Polar metabolites in mouse liver across six anesthesia and euthanasia methods

Adult male C57BL/6J mice were fasted for five hours and then either killed by cervical dislocation, carbon dioxide or isoflurane overdose, or kept alive under deep continuous isoflurane, ketamine or pentobarbital anesthesia while the liver was removed. Tissue was frozen in liquid nitrogen within about three minutes of the procedure. Any delay without blood flow lets ATP degrade and shifts central carbon metabolism.

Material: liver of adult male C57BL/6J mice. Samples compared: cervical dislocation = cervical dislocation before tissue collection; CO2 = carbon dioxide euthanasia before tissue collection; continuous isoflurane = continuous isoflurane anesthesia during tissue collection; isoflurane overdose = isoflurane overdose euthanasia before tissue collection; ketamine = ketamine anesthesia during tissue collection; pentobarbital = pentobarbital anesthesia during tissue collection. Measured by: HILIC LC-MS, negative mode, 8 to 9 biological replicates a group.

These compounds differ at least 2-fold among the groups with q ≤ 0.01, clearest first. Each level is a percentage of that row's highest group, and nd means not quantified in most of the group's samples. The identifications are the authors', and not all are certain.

- Xanthosine	cervical dislocation = 61, CO2 = 100, continuous isoflurane = 2, isoflurane overdose = 38, ketamine = 7, pentobarbital = <1
- Xanthine	cervical dislocation = 79, CO2 = 100, continuous isoflurane = 4, isoflurane overdose = 50, ketamine = 12, pentobarbital = 2
- Uridine	cervical dislocation = 52, CO2 = 61, continuous isoflurane = 8, isoflurane overdose = 100, ketamine = 27, pentobarbital = 6
- Uracil	cervical dislocation = 61, CO2 = 62, continuous isoflurane = 10, isoflurane overdose = 100, ketamine = 32, pentobarbital = 10
- 3-Phosphoglyceric acid	cervical dislocation = 11, CO2 = 14, continuous isoflurane = 100, isoflurane overdose = 11, ketamine = 19, pentobarbital = 37
- Succinic acid	cervical dislocation = 100, CO2 = 99, continuous isoflurane = 33, isoflurane overdose = 92, ketamine = 58, pentobarbital = 23
- Aspartic acid	cervical dislocation = 32, CO2 = 32, continuous isoflurane = 100, isoflurane overdose = 26, ketamine = 38, pentobarbital = 49
- Tryptophan	cervical dislocation = 88, CO2 = 100, continuous isoflurane = 55, isoflurane overdose = 86, ketamine = 66, pentobarbital = 34
- Ribulose 5-phosphate or Ribose 5-phosphate	cervical dislocation = 81, CO2 = 100, continuous isoflurane = 34, isoflurane overdose = 71, ketamine = 59, pentobarbital = 27
- Phenylalanine	cervical dislocation = 90, CO2 = 100, continuous isoflurane = 51, isoflurane overdose = 85, ketamine = 64, pentobarbital = 34
- Malic acid	cervical dislocation = 47, CO2 = 37, continuous isoflurane = 100, isoflurane overdose = 36, ketamine = 49, pentobarbital = 82
- Gluconic acid	cervical dislocation = 46, CO2 = 49, continuous isoflurane = 73, isoflurane overdose = 64, ketamine = 100, pentobarbital = 59
- Tyrosine	cervical dislocation = 81, CO2 = 100, continuous isoflurane = 54, isoflurane overdose = 82, ketamine = 54, pentobarbital = 34
- myo-Inositol	cervical dislocation = 77, CO2 = 100, continuous isoflurane = 52, isoflurane overdose = 79, ketamine = 39, pentobarbital = 39
- ATP	cervical dislocation = 32, CO2 = 36, continuous isoflurane = 100, isoflurane overdose = 29, ketamine = 61, pentobarbital = 84
- Oleic acid	cervical dislocation = 19, CO2 = 24, continuous isoflurane = 82, isoflurane overdose = 23, ketamine = 100, pentobarbital = 51
- Acetoacetic acid	cervical dislocation = 79, CO2 = 100, continuous isoflurane = 48, isoflurane overdose = 78, ketamine = 37, pentobarbital = 39
- Palmitic acid	cervical dislocation = 32, CO2 = 48, continuous isoflurane = 97, isoflurane overdose = 37, ketamine = 100, pentobarbital = 58
- Pantothenic acid	cervical dislocation = 42, CO2 = 53, continuous isoflurane = 64, isoflurane overdose = 41, ketamine = 91, pentobarbital = 100
- Lactic acid	cervical dislocation = 80, CO2 = 100, continuous isoflurane = 36, isoflurane overdose = 83, ketamine = 31, pentobarbital = 36
- Citric acid	cervical dislocation = 41, CO2 = 39, continuous isoflurane = 69, isoflurane overdose = 37, ketamine = 72, pentobarbital = 100
- Adenine	cervical dislocation = 78, CO2 = 100, continuous isoflurane = 44, isoflurane overdose = 85, ketamine = 75, pentobarbital = 47
- Stearic acid	cervical dislocation = 36, CO2 = 48, continuous isoflurane = 100, isoflurane overdose = 48, ketamine = 99, pentobarbital = 57
- Citrulline	cervical dislocation = 24, CO2 = 47, continuous isoflurane = 100, isoflurane overdose = 35, ketamine = 34, pentobarbital = 41
- Leucine or Isoleucine	cervical dislocation = 84, CO2 = 100, continuous isoflurane = 86, isoflurane overdose = 81, ketamine = 80, pentobarbital = 36
- 2-Oxoglutaric acid	cervical dislocation = 39, CO2 = 35, continuous isoflurane = 66, isoflurane overdose = 33, ketamine = 47, pentobarbital = 100
- Lysine	cervical dislocation = 63, CO2 = 71, continuous isoflurane = 100, isoflurane overdose = 64, ketamine = 79, pentobarbital = 41
- Valine	cervical dislocation = 77, CO2 = 100, continuous isoflurane = 88, isoflurane overdose = 83, ketamine = 79, pentobarbital = 38
- Glycerol 3-phosphate	cervical dislocation = 95, CO2 = 100, continuous isoflurane = 47, isoflurane overdose = 94, ketamine = 59, pentobarbital = 54
- Phosphocreatine	cervical dislocation = 48, CO2 = 51, continuous isoflurane = 100, isoflurane overdose = 56, ketamine = 71, pentobarbital = 92
- AMP	cervical dislocation = 76, CO2 = 75, continuous isoflurane = 46, isoflurane overdose = 100, ketamine = 93, pentobarbital = 45

Xanthosine and xanthine are highest after carbon dioxide and cervical dislocation and close to background under continuous isoflurane and pentobarbital. ATP, malic acid, citric acid and 2-oxoglutaric acid are higher in the anesthetized groups. Fatty acids are also higher under continuous isoflurane and ketamine, pantothenic acid is higher under ketamine and pentobarbital, and several amino acids are lower under pentobarbital, so not every difference reflects ischemia alone.